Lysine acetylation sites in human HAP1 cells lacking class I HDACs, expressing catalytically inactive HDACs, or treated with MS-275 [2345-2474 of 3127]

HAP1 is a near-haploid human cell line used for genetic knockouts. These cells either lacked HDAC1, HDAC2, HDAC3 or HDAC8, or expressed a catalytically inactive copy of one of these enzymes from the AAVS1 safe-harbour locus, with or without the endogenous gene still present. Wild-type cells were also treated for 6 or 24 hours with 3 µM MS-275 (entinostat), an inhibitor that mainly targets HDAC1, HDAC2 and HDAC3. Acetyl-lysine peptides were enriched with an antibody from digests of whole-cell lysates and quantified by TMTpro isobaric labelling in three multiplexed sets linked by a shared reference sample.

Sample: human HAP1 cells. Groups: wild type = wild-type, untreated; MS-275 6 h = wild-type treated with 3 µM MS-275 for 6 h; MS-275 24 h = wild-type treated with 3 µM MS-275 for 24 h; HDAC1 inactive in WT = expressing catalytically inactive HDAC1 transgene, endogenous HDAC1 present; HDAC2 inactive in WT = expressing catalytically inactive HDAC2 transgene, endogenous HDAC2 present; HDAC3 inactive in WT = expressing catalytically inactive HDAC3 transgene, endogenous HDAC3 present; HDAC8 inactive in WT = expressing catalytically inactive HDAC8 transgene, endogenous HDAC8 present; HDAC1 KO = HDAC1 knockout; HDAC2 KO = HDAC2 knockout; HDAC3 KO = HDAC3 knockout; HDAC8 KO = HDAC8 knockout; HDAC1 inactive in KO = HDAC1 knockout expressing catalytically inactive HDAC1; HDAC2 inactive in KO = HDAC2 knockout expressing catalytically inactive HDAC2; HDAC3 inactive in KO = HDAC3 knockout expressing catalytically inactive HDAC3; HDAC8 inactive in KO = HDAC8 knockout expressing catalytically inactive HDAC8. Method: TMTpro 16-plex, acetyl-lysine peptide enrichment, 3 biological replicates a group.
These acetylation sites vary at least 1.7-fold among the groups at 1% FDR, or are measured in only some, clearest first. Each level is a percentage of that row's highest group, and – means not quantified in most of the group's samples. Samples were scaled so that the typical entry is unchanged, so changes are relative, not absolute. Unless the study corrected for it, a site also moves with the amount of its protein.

gene name	site	protein id	description	wild type	MS-275 6 h	MS-275 24 h	HDAC1 inactive in WT	HDAC2 inactive in WT	HDAC3 inactive in WT	HDAC8 inactive in WT	HDAC1 KO	HDAC2 KO	HDAC3 KO	HDAC8 KO	HDAC1 inactive in KO	HDAC2 inactive in KO	HDAC3 inactive in KO	HDAC8 inactive in KO
RPL23A	K36	P62750	Large ribosomal subunit protein uL23	94	96	100	72	71	68	78	93	79	70	73	62	53	57	69
UBE2L3	K20	P68036	Ubiquitin-conjugating enzyme E2 L3	94	100	93	87	78	62	80	70	85	57	83	74	54	53	65
CD2BP2	K333	O95400	CD2 antigen cytoplasmic tail-binding protein 2	77	70	49	69	69	82	65	75	65	84	77	74	94	100	78
CAND1	K630	Q86VP6	Cullin-associated NEDD8-dissociated protein 1	71	82	76	73	68	79	76	82	100	62	75	76	75	53	67
DAZAP1	K43	Q96EP5	DAZ-associated protein 1	71	73	57	68	76	83	79	80	92	100	77	88	79	97	78
GTF2I	K372	P78347	General transcription factor II-I	93	80	57	77	86	69	92	82	100	79	93	88	77	66	77
YWHAZ	K9	P63104	14-3-3 protein zeta/delta	57	68	64	62	69	66	66	73	75	100	81	69	76	88	69
THG1L	K263	Q9NWX6	Probable tRNA(His) guanylyltransferase	100	86	73	94	81	65	57	55	44	48	54	63	77	52	62
ACLY	K331	P53396	ATP-citrate synthase	98	100	97	78	84	72	86	91	97	63	73	71	76	57	74
HMGCS1	K239	Q01581	Hydroxymethylglutaryl-CoA synthase, cytoplasmic	88	72	100	61	63	78	80	63	45	63	68	59	53	61	62
SIN3A	K875	Q96ST3	Paired amphipathic helix protein Sin3a	67	57	55	83	74	93	73	58	60	95	74	84	87	100	83
LRPAP1	K163	P30533	Alpha-2-macroglobulin receptor-associated protein	69	76	70	61	62	53	80	98	100	81	90	74	65	72	89
MYB	K442	P10242	Transcriptional activator Myb	75	73	70	91	100	100	67	47	70	83	46	84	99	68	61
DPF2	K381	Q92785	Zinc finger protein ubi-d4	63	58	54	65	64	82	67	55	54	92	59	61	79	100	70
UBA2	K505	Q9UBT2	SUMO-activating enzyme subunit 2	86	77	82	74	68	58	73	78	100	58	72	73	59	52	71
MYH10	K1532	P35580	Myosin-10	61	57	75	66	59	62	59	64	66	100	64	64	69	98	78
ATXN7L1	K191	Q9ULK2	Ataxin-7-like protein 1	67	54	58	83	95	87	85	53	68	52	67	95	100	63	71
WAPL	K162	Q7Z5K2	Wings apart-like protein homolog	69	73	60	76	70	94	64	64	62	91	57	64	84	100	85
POP5	K140	Q969H6	Ribonuclease P/MRP protein subunit POP5	80	72	73	67	71	94	61	72	57	96	81	71	87	100	90
EEF1B2	K73	P24534	Elongation factor 1-beta	100	96	85	78	76	66	89	87	89	69	84	72	81	58	74
PPP1R14A	K98	Q96A00	Protein phosphatase 1 regulatory subunit 14A	91	100	83	85	68	70	77	80	75	56	81	66	63	51	79
VCL	K830	P18206	Vinculin	76	78	100	62	62	63	73	78	67	59	68	60	65	54	65
HSPA1A	K88	P0DMV8	Heat shock 70 kDa protein 1A	98	97	100	85	80	75	87	89	96	60	93	64	74	48	83
FHL1	K83	Q13642	Four and a half LIM domains protein 1	61	62	76	100	98	56	78	62	83	53	67	86	66	60	56
KMT2C	K1772	Q8NEZ4	Histone-lysine N-methyltransferase 2C	68	60	59	74	74	79	58	55	52	92	74	82	92	100	70
BRD3	K690	Q15059	Bromodomain-containing protein 3	58	58	55	73	77	92	65	50	54	74	61	91	100	93	78
UBA1	K843	P22314	Ubiquitin-like modifier-activating enzyme 1	79	81	80	75	84	63	80	80	100	65	79	74	65	57	76
CTNNBL1	K83	Q8WYA6	Beta-catenin-like protein 1	58	53	49	59	65	81	60	59	56	100	68	70	78	100	73
H2AC25	K126	Q7L7L0	Histone H2A type 3	75	71	78	72	70	60	72	88	100	55	71	84	70	50	62
DECR1	K260	Q16698	2,4-dienoyl-CoA reductase [(3E)-enoyl-CoA-producing], mitochondrial	63	63	60	92	84	68	88	72	86	55	70	100	95	73	55
UBN2	K976	Q6ZU65	Ubinuclein-2	60	55	58	69	70	78	64	52	59	90	53	82	93	100	69
PPP5C	K141	P53041	Serine/threonine-protein phosphatase 5	100	95	83	95	91	73	84	90	88	69	89	91	82	56	79
STAM	K170	Q92783	Signal transducing adapter molecule 1	74	61	80	69	65	83	61	58	47	85	65	52	81	100	74
ARID2	K1241	Q68CP9	AT-rich interactive domain-containing protein 2	68	58	50	73	65	82	58	52	52	84	51	81	91	100	72
FAM47A	K722	Q5JRC9	Protein FAM47A	86	68	84	87	87	96	90	66	47	60	100	75	94	80	80
BRPF3	K89	Q9ULD4	Bromodomain and PHD finger-containing protein 3	80	63	49	83	86	96	87	79	73	90	80	83	100	93	87
RPS19	K122	P39019	Small ribosomal subunit protein eS19	85	93	88	71	68	60	77	100	100	70	87	77	64	55	73
DPF2	K107	Q92785	Zinc finger protein ubi-d4	75	77	52	75	72	83	76	74	69	89	71	72	90	100	77
SPTAN1	K1759	Q13813	Spectrin alpha chain, non-erythrocytic 1	87	85	87	91	71	68	88	87	100	58	79	95	83	57	81
CBX1	K9	P83916	Chromobox protein homolog 1	58	71	75	75	69	76	55	57	56	88	53	76	93	100	64
NME2	K39	P22392	Nucleoside diphosphate kinase B	99	100	95	85	82	67	86	98	98	71	77	80	73	56	66
ALDOA	K342	P04075	Fructose-bisphosphate aldolase A	100	89	75	78	70	66	76	66	77	60	78	67	63	56	63
ZNF281	K787	Q9Y2X9	Zinc finger protein 281	70	75	63	70	63	75	54	61	45	97	54	64	83	100	74
DNTTIP1	K188	Q9H147	Deoxynucleotidyltransferase terminal-interacting protein 1	78	63	67	99	95	94	70	62	55	81	87	100	97	92	89
THOC5	K120	Q13769	THO complex subunit 5	74	73	62	56	61	56	64	79	100	61	65	52	65	55	59
ACLY	K468	P53396	ATP-citrate synthase	83	84	100	89	79	87	58	60	52	80	55	73	95	78	79
TCOF1	K296	Q13428	Treacle protein	66	60	59	66	59	79	54	62	49	85	60	71	87	100	68
CUEDC2	K279	Q9H467	CUE domain-containing protein 2	74	70	76	94	89	91	64	55	52	71	55	72	100	75	69
ATP5F1E	K21	P56381	ATP synthase F(1) complex subunit epsilon, mitochondrial	91	100	90	91	74	62	86	81	99	55	91	99	74	63	78
CNIH4	K43	Q9P003	Protein cornichon homolog 4	70	75	78	56	60	84	87	72	74	100	81	65	57	89	66
PPRC1	K411	Q5VV67	Peroxisome proliferator-activated receptor gamma coactivator-related protein 1	87	72	50	59	69	92	67	71	53	94	76	58	66	100	77
WAPL	K604	Q7Z5K2	Wings apart-like protein homolog	70	79	77	77	71	96	62	62	59	90	57	81	95	100	81
ACAA2	K234	P42765	3-ketoacyl-CoA thiolase, mitochondrial	74	71	80	100	80	70	81	69	72	58	65	77	85	74	64
BCAR2	K1065	Q05GC8	Transcriptional-regulating factor 1	64	76	75	100	84	75	59	61	48	66	66	88	88	78	72
DAGLB	K509	Q8NCG7	Diacylglycerol lipase-beta	70	69	73	60	72	54	80	80	100	54	77	73	59	52	69
CHAF1A	K30	Q13111	Chromatin assembly factor 1 subunit A	69	64	60	73	71	72	60	61	43	79	60	67	100	86	69
TERF2IP	K251	Q9NYB0	Telomeric repeat-binding factor 2-interacting protein 1	55	43	47	61	59	51	54	51	50	51	63	69	100	50	71
PTPN2	K364	P17706	Tyrosine-protein phosphatase non-receptor type 2	43	46	55	52	58	48	43	45	52	49	45	51	100	54	48
EIF3A	K679	Q14152	Eukaryotic translation initiation factor 3 subunit A	81	84	77	64	69	57	79	100	87	64	73	64	65	50	68
S100A10	K37	P60903	Protein S100-A10	71	80	79	57	57	71	79	86	61	59	100	59	64	65	63
SRBD1	K182	Q8N5C6	S1 RNA-binding domain-containing protein 1	55	53	62	74	70	63	54	52	47	57	53	71	100	71	60
UBN1	K83	Q9NPG3	Ubinuclein-1	76	63	49	78	75	81	72	65	63	58	65	73	100	71	92
KMT2D	K2468	O14686	Histone-lysine N-methyltransferase 2D	65	48	54	80	88	100	77	55	55	75	72	74	91	98	76
ERF	K394	P50548	ETS domain-containing transcription factor ERF	83	96	70	80	75	100	69	65	56	56	68	72	75	77	66
ZMYM3	K624	Q14202	Zinc finger MYM-type protein 3	69	65	59	62	62	77	67	69	68	100	79	76	56	96	69
PEG10	K291	Q86TG7	Retrotransposon-derived protein PEG10	82	86	100	59	55	88	61	94	52	44	79	55	59	59	72
PDAP1	K172	Q13442	28 kDa heat- and acid-stable phosphoprotein	100	78	54	79	62	93	57	61	43	93	55	57	82	93	77
CANX	K182	P27824	Calnexin	66	77	68	53	62	56	69	86	96	100	79	62	59	84	68
TASOR2	K490	Q5VWN6	Protein TASOR 2	68	83	75	74	66	100	52	59	49	86	55	76	95	100	79
NOP53	K143	Q9NZM5	Ribosome biogenesis protein NOP53	71	64	55	62	66	72	64	71	59	100	66	61	76	95	81
UBN1	K596	Q9NPG3	Ubinuclein-1	64	77	100	84	81	76	61	52	57	58	52	80	94	64	69
BRD1	K418	O95696	Bromodomain-containing protein 1	62	56	43	72	65	72	60	52	52	57	59	73	100	69	66
ZFHX3	K520	Q15911	Zinc finger homeobox protein 3	61	68	55	63	65	81	55	56	56	78	61	78	100	95	77
MCM6	K744	Q14566	DNA replication licensing factor MCM6	55	59	53	60	70	65	59	67	58	100	60	74	65	81	62
RPL8	K42	P62917	Large ribosomal subunit protein uL2	95	94	100	78	81	75	78	83	78	76	82	54	67	69	80
MED17	K356	Q9NVC6	Mediator of RNA polymerase II transcription subunit 17	69	80	100	66	57	85	63	83	82	80	55	69	71	79	90
EIF4G3	K243	O43432	Eukaryotic translation initiation factor 4 gamma 3	77	65	69	78	68	82	58	62	50	77	54	61	100	83	70
KIF5B	K656	P33176	Kinesin-1 heavy chain	77	77	69	73	78	59	80	75	100	63	81	69	72	58	65
BRCA1	K1079	P38398	Breast cancer type 1 susceptibility protein	63	64	56	73	67	95	54	56	50	88	56	61	90	100	65
MAZ	K305	P56270	Myc-associated zinc finger protein	74	74	56	74	83	85	81	78	73	100	77	86	88	96	85
NONO	K198	Q15233	Non-POU domain-containing octamer-binding protein	70	58	61	70	68	81	69	54	50	89	66	67	53	100	64
KMT2C	K2809	Q8NEZ4	Histone-lysine N-methyltransferase 2C	70	55	65	83	94	79	100	60	71	70	77	100	92	72	72
DDX24	K17	Q9GZR7	ATP-dependent RNA helicase DDX24	76	58	66	67	62	73	64	49	44	88	58	60	56	100	78
PDLIM7	K287	Q9NR12	PDZ and LIM domain protein 7	62	63	59	62	57	64	60	68	63	97	61	56	68	100	64
CLIC1	K95	O00299	Chloride intracellular channel protein 1	98	98	80	82	68	72	86	86	82	100	100	68	54	94	76
HNRNPU	K343	Q00839	Heterogeneous nuclear ribonucleoprotein U	78	88	75	75	77	84	82	94	100	95	86	83	58	89	80
CLSPN	K488	Q9HAW4	Claspin	64	65	66	77	71	81	55	65	42	75	58	67	100	74	75
LARP7	K82	Q4G0J3	La-related protein 7	74	74	72	66	65	81	71	86	93	58	80	100	56	63	87
PSMD3	K404	O43242	26S proteasome non-ATPase regulatory subunit 3	61	57	62	66	61	71	60	64	58	94	67	57	64	100	68
HSPA5	K553	P11021	Endoplasmic reticulum chaperone BiP	65	67	91	60	56	59	67	77	69	68	58	100	59	59	86
BRD8	K85	Q9H0E9	Bromodomain-containing protein 8	77	63	43	74	72	75	74	69	63	73	68	81	100	90	82
TMOD3	K93	Q9NYL9	Tropomodulin-3	81	79	77	67	67	83	62	67	52	93	68	55	76	100	76
RRP12	K1010	Q5JTH9	RRP12-like protein	68	75	84	60	71	74	71	86	78	90	76	62	57	100	71
PSAT1	K362	Q9Y617	Phosphoserine aminotransferase	100	93	100	69	65	89	65	80	73	75	66	57	54	65	74
CCT2	K176	P78371	T-complex protein 1 subunit beta	95	93	100	72	72	67	87	85	93	70	77	70	65	54	69
NUMA1	K1121	Q14980	Nuclear mitotic apparatus protein 1	67	57	45	73	68	85	74	55	66	75	66	92	100	91	75
OCIAD1	K101	Q9NX40	OCIA domain-containing protein 1	88	100	76	70	58	49	86	75	85	52	77	72	58	48	64
MRTFB	K146	Q9ULH7	Myocardin-related transcription factor B	62	56	50	69	71	50	60	49	56	43	43	60	100	55	59
AATF	K380	Q9NY61	Protein AATF	66	75	80	61	54	86	58	69	54	89	53	66	83	100	82
PBRM1	K414	Q86U86	Protein polybromo-1	72	60	44	80	77	90	76	72	64	79	72	80	100	91	78
TCOF1	K74	Q13428	Treacle protein	69	58	64	69	60	79	54	57	48	78	56	74	85	100	72
RBM19	K85	Q9Y4C8	Probable RNA-binding protein 19	75	67	63	76	77	82	66	55	50	84	57	69	100	100	73
PRMT7	K355	Q9NVM4	Protein arginine N-methyltransferase 7	95	84	77	78	79	100	59	67	49	90	65	71	66	94	80
TPR	K1680	P12270	Nucleoprotein TPR	60	66	59	65	68	77	53	50	52	64	43	75	100	84	61
BRD7	K328	Q9NPI1	Bromodomain-containing protein 7	50	49	43	61	55	68	46	52	53	57	46	62	100	60	63
THOC5	K151	Q13769	THO complex subunit 5	95	88	77	68	70	56	100	88	96	65	96	83	61	59	81
MYG1	K40	Q9HB07	MYG1 exonuclease	71	89	100	88	67	90	58	56	55	74	49	69	96	72	71
IVD	K348	P26440	Isovaleryl-CoA dehydrogenase, mitochondrial	83	79	69	66	68	66	100	72	96	51	77	85	65	54	62
RPRD2	K395	Q5VT52	Regulation of nuclear pre-mRNA domain-containing protein 2	69	73	47	72	76	82	68	77	62	81	84	71	97	100	91
ZNHIT3	K51	Q15649	Zinc finger HIT domain-containing protein 3	77	76	77	68	64	76	55	62	45	100	54	61	95	97	74
EPC1	K801	Q9H2F5	Enhancer of polycomb homolog 1	64	75	52	63	78	77	73	70	75	65	82	76	100	64	65
UBE2T	K191	Q9NPD8	Ubiquitin-conjugating enzyme E2 T	89	79	76	95	91	65	61	66	61	57	61	68	100	54	69
PSMB2	K169	P49721	Proteasome subunit beta type-2	89	100	87	79	65	62	78	77	87	53	69	70	68	52	68
ATP2B1	K62	P20020	Plasma membrane calcium-transporting ATPase 1	60	61	68	65	56	59	70	65	70	100	62	72	69	80	67
PCLAF	K93	Q15004	PCNA-associated factor	66	76	63	87	89	60	54	57	44	52	55	74	100	49	72
RPL4	K411	P36578	Large ribosomal subunit protein uL4	88	70	82	69	63	80	64	72	51	84	73	52	65	100	80
ST13	K353	P50502	Hsc70-interacting protein	68	62	65	65	64	81	62	62	57	80	63	60	68	100	70
PSMB1	K73	P20618	Proteasome subunit beta type-1	94	100	95	86	66	55	86	78	98	51	81	78	64	51	76
CHCHD3	K63	Q9NX63	MICOS complex subunit MIC19	70	83	79	70	60	64	81	88	100	60	77	80	71	50	62
PYGB	K552	P11216	Glycogen phosphorylase, brain form	83	74	85	68	71	86	100	68	68	85	82	59	55	79	64
HADHA	K411	P40939	Trifunctional enzyme subunit alpha, mitochondrial	80	68	82	85	67	78	81	54	65	71	75	68	73	100	60
SF3A1	K131	Q15459	Splicing factor 3A subunit 1	70	59	54	69	63	100	63	68	59	95	68	66	84	98	87
TAF4B	K179	Q92750	Transcription initiation factor TFIID subunit 4B	68	61	69	69	62	78	53	55	50	81	58	64	83	100	71
SMARCA1	K71	P28370	Probable global transcription activator SNF2L1	86	69	48	98	87	78	91	82	68	75	86	84	89	92	100
BCOR	K802	Q6W2J9	BCL-6 corepressor	66	77	71	76	75	100	65	54	47	67	51	63	73	78	62
NUCB1	K71	Q02818	Nucleobindin-1	76	78	73	71	70	60	84	82	100	63	77	80	63	56	78
FNBP4	K654	Q8N3X1	Formin-binding protein 4	67	55	45	67	64	100	61	58	45	92	58	66	78	100	80
SETD1A	K297	O15047	Histone-lysine N-methyltransferase SETD1A	51	51	54	79	75	60	52	50	57	52	58	100	84	61	71
CLSPN	K947	Q9HAW4	Claspin	75	66	49	71	76	93	62	79	48	86	74	73	100	85	91
MDC1	K1648	Q14676	Mediator of DNA damage checkpoint protein 1	61	58	57	68	60	79	56	62	49	81	62	66	91	100	69